**Protein levels across four life cycle stages of Trypanosoma cruzi Sylvio X10 [1-131 of 2638]**

Trypanosoma cruzi, the protozoan parasite that causes Chagas disease, passes through distinct developmental forms. Epimastigotes replicate in the insect vector and were grown in axenic culture. Metacyclic trypomastigotes are the non-dividing infective forms that arise in stationary cultures and were column-purified. Amastigotes, which replicate inside mammalian cells, and cell culture-derived trypomastigotes, which are released from them, were both collected from infected rat H9-C2 cardiomyocyte cultures.

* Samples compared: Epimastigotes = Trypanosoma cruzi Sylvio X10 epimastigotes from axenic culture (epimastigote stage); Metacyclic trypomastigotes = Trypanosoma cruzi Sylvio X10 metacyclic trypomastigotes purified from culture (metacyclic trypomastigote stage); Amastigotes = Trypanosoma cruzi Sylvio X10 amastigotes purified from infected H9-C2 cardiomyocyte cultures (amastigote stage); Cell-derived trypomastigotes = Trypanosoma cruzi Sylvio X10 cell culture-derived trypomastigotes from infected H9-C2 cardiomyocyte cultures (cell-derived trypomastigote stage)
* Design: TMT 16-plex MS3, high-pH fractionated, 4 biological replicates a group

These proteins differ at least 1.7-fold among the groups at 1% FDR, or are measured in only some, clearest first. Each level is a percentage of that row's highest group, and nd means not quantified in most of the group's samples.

{"Symbol": "C4B63_46g113", "Name": "Putative trans-sialidase, Group V", "Epimastigotes": 1, "Metacyclic trypomastigotes": 3, "Amastigotes": 41, "Cell-derived trypomastigotes": 100}
{"Symbol": "C4B63_13g14", "Name": "Putative trans-sialidase, Group V", "Epimastigotes": 2, "Metacyclic trypomastigotes": 3, "Amastigotes": 1, "Cell-derived trypomastigotes": 100}
{"Symbol": "C4B63_121g1", "Name": "Putative trans-sialidase, Group V", "Epimastigotes": 2, "Metacyclic trypomastigotes": 5, "Amastigotes": 2, "Cell-derived trypomastigotes": 100}
{"Symbol": "C3747_68g161", "Name": "Amastigote surface antigen", "Epimastigotes": 2, "Metacyclic trypomastigotes": 6, "Amastigotes": 100, "Cell-derived trypomastigotes": 54}
{"Symbol": "C3747_78g7", "Name": "Putative metacaspase", "Epimastigotes": 2, "Metacyclic trypomastigotes": 8, "Amastigotes": 76, "Cell-derived trypomastigotes": 100}
{"Symbol": "Tc00.1047053506337.80", "Name": "Trypomastigote, Alanine, Serine and Valine rich protein (TASV), subfamily A", "Epimastigotes": "<1", "Metacyclic trypomastigotes": 2, "Amastigotes": "nd", "Cell-derived trypomastigotes": 100}
{"Symbol": "TCDM_13526", "Name": "Leishmanolysin-like peptidase", "Epimastigotes": 1, "Metacyclic trypomastigotes": 6, "Amastigotes": 100, "Cell-derived trypomastigotes": 4}
{"Symbol": "C4B63_94g89", "Name": "Putative trans-sialidase, Group II", "Epimastigotes": 1, "Metacyclic trypomastigotes": 2, "Amastigotes": 100, "Cell-derived trypomastigotes": 8}
{"Symbol": "C4B63_93g6", "Name": "Putative trans-sialidase, Group II", "Epimastigotes": "<1", "Metacyclic trypomastigotes": 3, "Amastigotes": 1, "Cell-derived trypomastigotes": 100}
{"Symbol": "C4B63_5g393", "Name": "Putative trans-sialidase, Group V", "Epimastigotes": 2, "Metacyclic trypomastigotes": 3, "Amastigotes": "<1", "Cell-derived trypomastigotes": 100}
{"Symbol": "TCDM_10462", "Name": "Mucin-associated surface protein (MASP)", "Epimastigotes": 2, "Metacyclic trypomastigotes": 6, "Amastigotes": 5, "Cell-derived trypomastigotes": 100}
{"Symbol": "C4B63_11g64", "Name": "Protein kinase domain-containing protein", "Epimastigotes": 3, "Metacyclic trypomastigotes": 32, "Amastigotes": 100, "Cell-derived trypomastigotes": 9}
{"Symbol": "ECC02_010820", "Name": "Sialidase domain-containing protein", "Epimastigotes": 2, "Metacyclic trypomastigotes": 3, "Amastigotes": 18, "Cell-derived trypomastigotes": 100}
{"Symbol": "TCDM_04801", "Name": "ATP-binding cassette protein", "Epimastigotes": 3, "Metacyclic trypomastigotes": 8, "Amastigotes": 100, "Cell-derived trypomastigotes": 14}
{"Symbol": "Q94798", "Name": "Surface protein-1", "Epimastigotes": 2, "Metacyclic trypomastigotes": 87, "Amastigotes": 100, "Cell-derived trypomastigotes": 8}
{"Symbol": "MOQ_008779", "Name": "Glutamamyl carboxypeptidase, putative,metallo-peptidase, clan MH, family M18, putative", "Epimastigotes": 100, "Metacyclic trypomastigotes": 50, "Amastigotes": 3, "Cell-derived trypomastigotes": 17}
{"Symbol": "C4B63_109g65", "Name": "Putative trans-sialidase, Group IV", "Epimastigotes": "<1", "Metacyclic trypomastigotes": 2, "Amastigotes": "<1", "Cell-derived trypomastigotes": 100}
{"Symbol": "Tc00.1047053504157.130", "Name": "Surface protein TolT, putative", "Epimastigotes": 1, "Metacyclic trypomastigotes": 3, "Amastigotes": 2, "Cell-derived trypomastigotes": 100}
{"Symbol": "C4B63_49g216", "Name": "Putative trans-sialidase, Group II", "Epimastigotes": 1, "Metacyclic trypomastigotes": 100, "Amastigotes": 12, "Cell-derived trypomastigotes": 5}
{"Symbol": "Tc00.1047053508989.110", "Name": "Uncharacterized protein", "Epimastigotes": 3, "Metacyclic trypomastigotes": 27, "Amastigotes": 100, "Cell-derived trypomastigotes": 36}
{"Symbol": "Tc00.1047053510433.20", "Name": "Surface protein TolT, putative", "Epimastigotes": "<1", "Metacyclic trypomastigotes": 2, "Amastigotes": "<1", "Cell-derived trypomastigotes": 100}
{"Symbol": "C4B63_23g72", "Name": "Uncharacterized protein", "Epimastigotes": 4, "Metacyclic trypomastigotes": 16, "Amastigotes": 100, "Cell-derived trypomastigotes": 35}
{"Symbol": "TCDM_06069", "Name": "Peptidase M20/M25/M40", "Epimastigotes": 100, "Metacyclic trypomastigotes": 72, "Amastigotes": 3, "Cell-derived trypomastigotes": 15}
{"Symbol": "TCDM_10322", "Name": "Mucin-associated surface protein (MASP)", "Epimastigotes": 6, "Metacyclic trypomastigotes": 6, "Amastigotes": 9, "Cell-derived trypomastigotes": 100}
{"Symbol": "MOQ_003360", "Name": "Uncharacterized protein", "Epimastigotes": 3, "Metacyclic trypomastigotes": 4, "Amastigotes": "nd", "Cell-derived trypomastigotes": 100}
{"Symbol": "C4B63_106g50", "Name": "Putative trans-sialidase, Group V", "Epimastigotes": 3, "Metacyclic trypomastigotes": 6, "Amastigotes": "nd", "Cell-derived trypomastigotes": 100}
{"Symbol": "C4B63_174g6", "Name": "Putative mucin TcMUCII", "Epimastigotes": 4, "Metacyclic trypomastigotes": 4, "Amastigotes": "nd", "Cell-derived trypomastigotes": 100}
{"Symbol": "TCDM_07787", "Name": "Thioredoxin", "Epimastigotes": 4, "Metacyclic trypomastigotes": 24, "Amastigotes": 42, "Cell-derived trypomastigotes": 100}
{"Symbol": "Tc00.1047053506637.30", "Name": "Uncharacterized protein", "Epimastigotes": 4, "Metacyclic trypomastigotes": 12, "Amastigotes": 71, "Cell-derived trypomastigotes": 100}
{"Symbol": "K4DJR1", "Name": "Proline racemase", "Epimastigotes": 100, "Metacyclic trypomastigotes": 39, "Amastigotes": 2, "Cell-derived trypomastigotes": 9}
{"Symbol": "C4B63_135g24", "Name": "Putative trans-sialidase, Group V", "Epimastigotes": 2, "Metacyclic trypomastigotes": 4, "Amastigotes": 1, "Cell-derived trypomastigotes": 100}
{"Symbol": "TCDM_07985", "Name": "Pitrilysin-like metalloprotease", "Epimastigotes": 10, "Metacyclic trypomastigotes": 10, "Amastigotes": 5, "Cell-derived trypomastigotes": 100}
{"Symbol": "C4B63_49g193", "Name": "Putative trans-sialidase, Group II", "Epimastigotes": "nd", "Metacyclic trypomastigotes": "<1", "Amastigotes": 100, "Cell-derived trypomastigotes": 2}
{"Symbol": "C4B63_5g39", "Name": "Mucin-associated surface protein (MASP)", "Epimastigotes": "nd", "Metacyclic trypomastigotes": 3, "Amastigotes": "nd", "Cell-derived trypomastigotes": 100}
{"Symbol": "C4B63_52g93", "Name": "Putative trans-sialidase", "Epimastigotes": 4, "Metacyclic trypomastigotes": 8, "Amastigotes": 100, "Cell-derived trypomastigotes": 63}
{"Symbol": "C4B63_62g3", "Name": "Putative trans-sialidase, Group V", "Epimastigotes": "nd", "Metacyclic trypomastigotes": 3, "Amastigotes": 2, "Cell-derived trypomastigotes": 100}
{"Symbol": "C4B63_4g67", "Name": "Transmembrane protein", "Epimastigotes": 7, "Metacyclic trypomastigotes": 3, "Amastigotes": "nd", "Cell-derived trypomastigotes": 100}
{"Symbol": "C4B63_3g1132", "Name": "Putative trans-sialidase, Group I", "Epimastigotes": 2, "Metacyclic trypomastigotes": 5, "Amastigotes": 3, "Cell-derived trypomastigotes": 100}
{"Symbol": "Tc00.1047053510919.9", "Name": "Trans-sialidase, putative", "Epimastigotes": 1, "Metacyclic trypomastigotes": 2, "Amastigotes": "nd", "Cell-derived trypomastigotes": 100}
{"Symbol": "ECC02_001200", "Name": "Leishmanolysin-like peptidase", "Epimastigotes": 1, "Metacyclic trypomastigotes": 2, "Amastigotes": 100, "Cell-derived trypomastigotes": 3}
{"Symbol": "TCDM_13496", "Name": "Trans-sialidase", "Epimastigotes": 7, "Metacyclic trypomastigotes": 7, "Amastigotes": 4, "Cell-derived trypomastigotes": 100}
{"Symbol": "C4B63_455g9", "Name": "Putative trans-sialidase, Group VII", "Epimastigotes": 4, "Metacyclic trypomastigotes": 8, "Amastigotes": 3, "Cell-derived trypomastigotes": 100}
{"Symbol": "C4B63_41g277", "Name": "Putative trans-sialidase, Group II", "Epimastigotes": 3, "Metacyclic trypomastigotes": 100, "Amastigotes": 57, "Cell-derived trypomastigotes": 6}
{"Symbol": "C4B63_8g282", "Name": "Putative trans-sialidase, Group V", "Epimastigotes": 4, "Metacyclic trypomastigotes": 6, "Amastigotes": 3, "Cell-derived trypomastigotes": 100}
{"Symbol": "C4B63_44g217", "Name": "J domain-containing protein", "Epimastigotes": 5, "Metacyclic trypomastigotes": 10, "Amastigotes": 100, "Cell-derived trypomastigotes": 60}
{"Symbol": "C4B63_58g229", "Name": "Putative trans-sialidase, Group II", "Epimastigotes": 1, "Metacyclic trypomastigotes": 3, "Amastigotes": 1, "Cell-derived trypomastigotes": 100}
{"Symbol": "C4B63_59g212", "Name": "Putative mucin TcMUCII", "Epimastigotes": 4, "Metacyclic trypomastigotes": 2, "Amastigotes": "nd", "Cell-derived trypomastigotes": 100}
{"Symbol": "TCDM_10631", "Name": "Trans-sialidase", "Epimastigotes": 2, "Metacyclic trypomastigotes": 4, "Amastigotes": 6, "Cell-derived trypomastigotes": 100}
{"Symbol": "C4B63_8g162", "Name": "Mucin-associated surface protein (MASP)", "Epimastigotes": 10, "Metacyclic trypomastigotes": 9, "Amastigotes": 5, "Cell-derived trypomastigotes": 100}
{"Symbol": "MOQ_002933", "Name": "ABC transporter domain-containing protein", "Epimastigotes": "nd", "Metacyclic trypomastigotes": 4, "Amastigotes": 100, "Cell-derived trypomastigotes": 19}
{"Symbol": "C4B63_139g13", "Name": "Mucin-associated surface protein (MASP)", "Epimastigotes": 7, "Metacyclic trypomastigotes": 6, "Amastigotes": 5, "Cell-derived trypomastigotes": 100}
{"Symbol": "C4B63_258g18", "Name": "Putative lipase", "Epimastigotes": 6, "Metacyclic trypomastigotes": 15, "Amastigotes": 100, "Cell-derived trypomastigotes": 21}
{"Symbol": "ECC02_013532", "Name": "Sialidase domain-containing protein", "Epimastigotes": 2, "Metacyclic trypomastigotes": 85, "Amastigotes": 100, "Cell-derived trypomastigotes": 10}
{"Symbol": "TCDM_08270", "Name": "inositol-3-phosphate synthase", "Epimastigotes": 100, "Metacyclic trypomastigotes": 23, "Amastigotes": 4, "Cell-derived trypomastigotes": 47}
{"Symbol": "Tc00.1047053503983.20", "Name": "Dihydroxyacetone kinase 1-like, putative", "Epimastigotes": 8, "Metacyclic trypomastigotes": 14, "Amastigotes": 6, "Cell-derived trypomastigotes": 100}
{"Symbol": "ECC02_010260", "Name": "Sialidase domain-containing protein", "Epimastigotes": 3, "Metacyclic trypomastigotes": 2, "Amastigotes": 100, "Cell-derived trypomastigotes": 6}
{"Symbol": "TCDM_13387", "Name": "Leishmanolysin-like peptidase", "Epimastigotes": "nd", "Metacyclic trypomastigotes": 1, "Amastigotes": 100, "Cell-derived trypomastigotes": 6}
{"Symbol": "C4B63_53g71", "Name": "Mucin-associated surface protein (MASP)", "Epimastigotes": "nd", "Metacyclic trypomastigotes": 3, "Amastigotes": "nd", "Cell-derived trypomastigotes": 100}
{"Symbol": "C4B63_8g35", "Name": "Putative dynein heavy chain", "Epimastigotes": 9, "Metacyclic trypomastigotes": 4, "Amastigotes": "nd", "Cell-derived trypomastigotes": 100}
{"Symbol": "C4B63_40g167", "Name": "Putative trans-sialidase, Group II", "Epimastigotes": "nd", "Metacyclic trypomastigotes": 6, "Amastigotes": "<1", "Cell-derived trypomastigotes": 100}
{"Symbol": "C4B63_37g376", "Name": "Putative trans-sialidase, Group II", "Epimastigotes": 2, "Metacyclic trypomastigotes": 3, "Amastigotes": 100, "Cell-derived trypomastigotes": 5}
{"Symbol": "TCDM_00509", "Name": "Polyprenyl synthase", "Epimastigotes": 6, "Metacyclic trypomastigotes": 7, "Amastigotes": 100, "Cell-derived trypomastigotes": 14}
{"Symbol": "C4B63_462g10", "Name": "Putative glutamamyl carboxypeptidase", "Epimastigotes": 80, "Metacyclic trypomastigotes": 100, "Amastigotes": 5, "Cell-derived trypomastigotes": 18}
{"Symbol": "C3747_120g134", "Name": "Unconventional myosin", "Epimastigotes": 100, "Metacyclic trypomastigotes": 13, "Amastigotes": 5, "Cell-derived trypomastigotes": 26}
{"Symbol": "TCDM_12147", "Name": "Sialidase domain-containing protein", "Epimastigotes": 4, "Metacyclic trypomastigotes": 100, "Amastigotes": 19, "Cell-derived trypomastigotes": 5}
{"Symbol": "C4B63_58g111", "Name": "Vacuolar protein sorting-associated protein 51 homolog", "Epimastigotes": 4, "Metacyclic trypomastigotes": 21, "Amastigotes": 100, "Cell-derived trypomastigotes": 31}
{"Symbol": "C4B63_30g264", "Name": "Leishmanolysin-like peptidase", "Epimastigotes": 3, "Metacyclic trypomastigotes": 3, "Amastigotes": 3, "Cell-derived trypomastigotes": 100}
{"Symbol": "MOQ_008458", "Name": "Paraflagellar rod component", "Epimastigotes": 14, "Metacyclic trypomastigotes": 7, "Amastigotes": 6, "Cell-derived trypomastigotes": 100}
{"Symbol": "C4B63_50g133", "Name": "Putative trans-sialidase, Group V", "Epimastigotes": 5, "Metacyclic trypomastigotes": 9, "Amastigotes": 5, "Cell-derived trypomastigotes": 100}
{"Symbol": "Tc00.1047053503865.60", "Name": "Uncharacterized protein", "Epimastigotes": 5, "Metacyclic trypomastigotes": 15, "Amastigotes": 100, "Cell-derived trypomastigotes": 84}
{"Symbol": "C4B63_121g66", "Name": "Putative mucin TcMUCII", "Epimastigotes": "nd", "Metacyclic trypomastigotes": 3, "Amastigotes": "nd", "Cell-derived trypomastigotes": 100}
{"Symbol": "TCDM_13329", "Name": "Leishmanolysin-like peptidase", "Epimastigotes": 3, "Metacyclic trypomastigotes": 3, "Amastigotes": 100, "Cell-derived trypomastigotes": 3}
{"Symbol": "C4B63_16g161", "Name": "STAS domain-containing protein", "Epimastigotes": 6, "Metacyclic trypomastigotes": 22, "Amastigotes": 100, "Cell-derived trypomastigotes": 54}
{"Symbol": "C3747_451g7", "Name": "Putative trans-sialidase, Group II", "Epimastigotes": "nd", "Metacyclic trypomastigotes": 2, "Amastigotes": 100, "Cell-derived trypomastigotes": 41}
{"Symbol": "TCDM_12383", "Name": "Trans-sialidase", "Epimastigotes": "nd", "Metacyclic trypomastigotes": 2, "Amastigotes": "nd", "Cell-derived trypomastigotes": 100}
{"Symbol": "C4B63_32g12", "Name": "High-temperature-induced dauer-formation protein", "Epimastigotes": 8, "Metacyclic trypomastigotes": 17, "Amastigotes": 100, "Cell-derived trypomastigotes": 28}
{"Symbol": "C4B63_46g39", "Name": "Putative ABC transporter", "Epimastigotes": 6, "Metacyclic trypomastigotes": 12, "Amastigotes": 100, "Cell-derived trypomastigotes": 69}
{"Symbol": "C4B63_75g84", "Name": "Putative trans-sialidase, Group VII", "Epimastigotes": 5, "Metacyclic trypomastigotes": 8, "Amastigotes": 7, "Cell-derived trypomastigotes": 100}
{"Symbol": "TCDM_06461", "Name": "Protein phosphatase 2C", "Epimastigotes": 100, "Metacyclic trypomastigotes": 17, "Amastigotes": 4, "Cell-derived trypomastigotes": 21}
{"Symbol": "A0A0A7DWG6", "Name": "82-kDa surface antigen", "Epimastigotes": 3, "Metacyclic trypomastigotes": 100, "Amastigotes": 21, "Cell-derived trypomastigotes": 4}
{"Symbol": "Tc00.1047053510187.470", "Name": "Transmembrane protein", "Epimastigotes": 7, "Metacyclic trypomastigotes": 17, "Amastigotes": 78, "Cell-derived trypomastigotes": 100}
{"Symbol": "C3747_143g655c", "Name": "Uncharacterized protein", "Epimastigotes": 6, "Metacyclic trypomastigotes": 47, "Amastigotes": 95, "Cell-derived trypomastigotes": 100}
{"Symbol": "C4B63_216g34", "Name": "Uncharacterized protein", "Epimastigotes": 4, "Metacyclic trypomastigotes": 35, "Amastigotes": 52, "Cell-derived trypomastigotes": 100}
{"Symbol": "Tc00.1047053510377.134", "Name": "Mucin-associated surface protein (MASP), putative", "Epimastigotes": "nd", "Metacyclic trypomastigotes": 4, "Amastigotes": "nd", "Cell-derived trypomastigotes": 100}
{"Symbol": "C4B63_20g220", "Name": "Autophagy-related protein 27", "Epimastigotes": 7, "Metacyclic trypomastigotes": 32, "Amastigotes": 100, "Cell-derived trypomastigotes": 24}
{"Symbol": "C4B63_7g147", "Name": "Uncharacterized protein", "Epimastigotes": 8, "Metacyclic trypomastigotes": 28, "Amastigotes": 88, "Cell-derived trypomastigotes": 100}
{"Symbol": "ECC02_001677", "Name": "Protein kinase domain-containing protein", "Epimastigotes": 5, "Metacyclic trypomastigotes": 82, "Amastigotes": 100, "Cell-derived trypomastigotes": 43}
{"Symbol": "C4B63_1g986", "Name": "Mucin-associated surface protein (MASP)", "Epimastigotes": "nd", "Metacyclic trypomastigotes": 4, "Amastigotes": "nd", "Cell-derived trypomastigotes": 100}
{"Symbol": "C4B63_97g37", "Name": "Plasma membrane ATPase", "Epimastigotes": 10, "Metacyclic trypomastigotes": 100, "Amastigotes": 23, "Cell-derived trypomastigotes": 6}
{"Symbol": "C4B63_29g223", "Name": "Putative trans-sialidase, Group II", "Epimastigotes": 4, "Metacyclic trypomastigotes": 100, "Amastigotes": 15, "Cell-derived trypomastigotes": 19}
{"Symbol": "C4B63_27g34", "Name": "Mucin-associated surface protein (MASP)", "Epimastigotes": 5, "Metacyclic trypomastigotes": 3, "Amastigotes": "nd", "Cell-derived trypomastigotes": 100}
{"Symbol": "C4B63_305g1", "Name": "Putative trans-sialidase, Group II", "Epimastigotes": 4, "Metacyclic trypomastigotes": 100, "Amastigotes": 11, "Cell-derived trypomastigotes": 5}
{"Symbol": "C4B63_305g4", "Name": "Putative trans-sialidase, Group II", "Epimastigotes": 5, "Metacyclic trypomastigotes": 100, "Amastigotes": 11, "Cell-derived trypomastigotes": 6}
{"Symbol": "Tc00.1047053509793.50", "Name": "Kinetoplast DNA-associated protein", "Epimastigotes": 10, "Metacyclic trypomastigotes": 8, "Amastigotes": 61, "Cell-derived trypomastigotes": 100}
{"Symbol": "C4B63_69g34", "Name": "Putative trans-sialidase, Group I", "Epimastigotes": 5, "Metacyclic trypomastigotes": 5, "Amastigotes": 2, "Cell-derived trypomastigotes": 100}
{"Symbol": "C4B63_10g489", "Name": "Arf-GAP domain-containing protein", "Epimastigotes": 6, "Metacyclic trypomastigotes": 33, "Amastigotes": 100, "Cell-derived trypomastigotes": 37}
{"Symbol": "C4B63_34g317", "Name": "Uncharacterized protein", "Epimastigotes": 7, "Metacyclic trypomastigotes": 9, "Amastigotes": 52, "Cell-derived trypomastigotes": 100}
{"Symbol": "C4B63_14g126", "Name": "Putative trans-sialidase, Group I", "Epimastigotes": 2, "Metacyclic trypomastigotes": 3, "Amastigotes": 2, "Cell-derived trypomastigotes": 100}
{"Symbol": "TCDM_06297", "Name": "Transmembrane 9 superfamily member", "Epimastigotes": 7, "Metacyclic trypomastigotes": 12, "Amastigotes": 100, "Cell-derived trypomastigotes": 20}
{"Symbol": "ECC02_008166", "Name": "3-beta hydroxysteroid dehydrogenase/isomerase domain-containing protein", "Epimastigotes": 100, "Metacyclic trypomastigotes": 60, "Amastigotes": 8, "Cell-derived trypomastigotes": 24}
{"Symbol": "C4B63_336g16", "Name": "Putative amino acid transporter", "Epimastigotes": 100, "Metacyclic trypomastigotes": 53, "Amastigotes": 4, "Cell-derived trypomastigotes": 59}
{"Symbol": "C4B63_16g183", "Name": "Leishmanolysin-like peptidase", "Epimastigotes": 4, "Metacyclic trypomastigotes": 6, "Amastigotes": 6, "Cell-derived trypomastigotes": 100}
{"Symbol": "C4B63_6g146", "Name": "Putative haloacid dehalogenase-like hydrolase", "Epimastigotes": 100, "Metacyclic trypomastigotes": 55, "Amastigotes": 7, "Cell-derived trypomastigotes": 32}
{"Symbol": "C4B63_106g72", "Name": "Putative trans-sialidase, Group V", "Epimastigotes": "nd", "Metacyclic trypomastigotes": 4, "Amastigotes": "nd", "Cell-derived trypomastigotes": 100}
{"Symbol": "C4B63_38g80", "Name": "Uncharacterized protein", "Epimastigotes": 7, "Metacyclic trypomastigotes": 42, "Amastigotes": 61, "Cell-derived trypomastigotes": 100}
{"Symbol": "C3747_35g244", "Name": "CSD domain-containing protein", "Epimastigotes": 100, "Metacyclic trypomastigotes": 2, "Amastigotes": "nd", "Cell-derived trypomastigotes": 6}
{"Symbol": "TCDM_01363", "Name": "Inosine/uridine-preferring nucleoside hydrolase domain-containing protein", "Epimastigotes": 6, "Metacyclic trypomastigotes": 39, "Amastigotes": 100, "Cell-derived trypomastigotes": 28}
{"Symbol": "C3747_43g99", "Name": "Putative transcription modulator/accessory protein", "Epimastigotes": 21, "Metacyclic trypomastigotes": 8, "Amastigotes": 6, "Cell-derived trypomastigotes": 100}
{"Symbol": "C3747_171g46", "Name": "60S ribosomal protein L7a", "Epimastigotes": 100, "Metacyclic trypomastigotes": 6, "Amastigotes": 18, "Cell-derived trypomastigotes": 30}
{"Symbol": "C3747_228g36", "Name": "Putative P-type H+-ATPase", "Epimastigotes": 100, "Metacyclic trypomastigotes": 69, "Amastigotes": 8, "Cell-derived trypomastigotes": 13}
{"Symbol": "C4B63_62g102", "Name": "Putative trans-sialidase, Group II", "Epimastigotes": 6, "Metacyclic trypomastigotes": 8, "Amastigotes": "nd", "Cell-derived trypomastigotes": 100}
{"Symbol": "C4B63_13g191", "Name": "Uncharacterized protein", "Epimastigotes": 7, "Metacyclic trypomastigotes": 100, "Amastigotes": 70, "Cell-derived trypomastigotes": 97}
{"Symbol": "C4B63_197g25", "Name": "Mucin-associated surface protein (MASP)", "Epimastigotes": 5, "Metacyclic trypomastigotes": 4, "Amastigotes": "nd", "Cell-derived trypomastigotes": 100}
{"Symbol": "C4B63_5g505", "Name": "Putative mucin TcMUCII", "Epimastigotes": "nd", "Metacyclic trypomastigotes": 4, "Amastigotes": "nd", "Cell-derived trypomastigotes": 100}
{"Symbol": "C4B63_95g6", "Name": "Putative trans-sialidase, Group V", "Epimastigotes": "nd", "Metacyclic trypomastigotes": 5, "Amastigotes": "nd", "Cell-derived trypomastigotes": 100}
{"Symbol": "TCDM_02337", "Name": "Phosphatidic acid phosphatase", "Epimastigotes": 6, "Metacyclic trypomastigotes": 9, "Amastigotes": 100, "Cell-derived trypomastigotes": 47}
{"Symbol": "C4B63_2g105", "Name": "Uncharacterized protein", "Epimastigotes": 9, "Metacyclic trypomastigotes": 36, "Amastigotes": 100, "Cell-derived trypomastigotes": 40}
{"Symbol": "C4B63_7g345", "Name": "Transmembrane 9 superfamily member", "Epimastigotes": 32, "Metacyclic trypomastigotes": 8, "Amastigotes": 7, "Cell-derived trypomastigotes": 100}
{"Symbol": "C4B63_27g230", "Name": "Uncharacterized protein", "Epimastigotes": 100, "Metacyclic trypomastigotes": 39, "Amastigotes": 8, "Cell-derived trypomastigotes": 14}
{"Symbol": "C4B63_135g21", "Name": "Cytochrome c peroxidase, mitochondrial", "Epimastigotes": 5, "Metacyclic trypomastigotes": 76, "Amastigotes": 100, "Cell-derived trypomastigotes": 25}
{"Symbol": "ECC02_006638", "Name": "40S ribosomal protein S7", "Epimastigotes": 100, "Metacyclic trypomastigotes": 14, "Amastigotes": 9, "Cell-derived trypomastigotes": 40}
{"Symbol": "C4B63_29g328", "Name": "Putative trans-sialidase, Group VI", "Epimastigotes": 12, "Metacyclic trypomastigotes": 10, "Amastigotes": 8, "Cell-derived trypomastigotes": 100}
{"Symbol": "C4B63_336g5", "Name": "Putative glutamamyl carboxypeptidase", "Epimastigotes": 82, "Metacyclic trypomastigotes": 100, "Amastigotes": 6, "Cell-derived trypomastigotes": 17}
{"Symbol": "C3747_19g168", "Name": "Putative 60S ribosomal protein L18", "Epimastigotes": 100, "Metacyclic trypomastigotes": 13, "Amastigotes": 5, "Cell-derived trypomastigotes": 51}
{"Symbol": "Tc00.1047053509513.10", "Name": "Trans-sialidase, putative", "Epimastigotes": 4, "Metacyclic trypomastigotes": 10, "Amastigotes": 17, "Cell-derived trypomastigotes": 100}
{"Symbol": "Tc00.1047053509789.50", "Name": "Rab-like GTPase activating protein, putative", "Epimastigotes": 8, "Metacyclic trypomastigotes": 55, "Amastigotes": 100, "Cell-derived trypomastigotes": 60}
{"Symbol": "TCDM_08152", "Name": "Trans-sialidase", "Epimastigotes": 3, "Metacyclic trypomastigotes": 4, "Amastigotes": "nd", "Cell-derived trypomastigotes": 100}
{"Symbol": "Tc00.1047053508153.180", "Name": "aspartyl aminopeptidase", "Epimastigotes": 11, "Metacyclic trypomastigotes": 24, "Amastigotes": 100, "Cell-derived trypomastigotes": 56}
{"Symbol": "C4B63_95g19", "Name": "Putative AMP deaminase", "Epimastigotes": 9, "Metacyclic trypomastigotes": 25, "Amastigotes": 100, "Cell-derived trypomastigotes": 60}
{"Symbol": "Tc00.1047053509719.40", "Name": "Cytochrome P450, putative", "Epimastigotes": 100, "Metacyclic trypomastigotes": 16, "Amastigotes": 5, "Cell-derived trypomastigotes": 31}
{"Symbol": "TCDM_10234", "Name": "Trans-sialidase", "Epimastigotes": 3, "Metacyclic trypomastigotes": 4, "Amastigotes": 3, "Cell-derived trypomastigotes": 100}

Several trans-sialidases of group V and the TolT surface proteins reach their highest levels in cell-derived trypomastigotes, whose surface coat is rich in these multigene family proteins. Amastigote surface antigen 2 and a leishmanolysin-like peptidase peak in amastigotes, while glutamate dehydrogenase and proline racemase are highest in epimastigotes. Trans-sialidases and mucin-associated surface proteins belong to large families of similar genes, so assigning a signal to one family member is less certain than for single-copy proteins.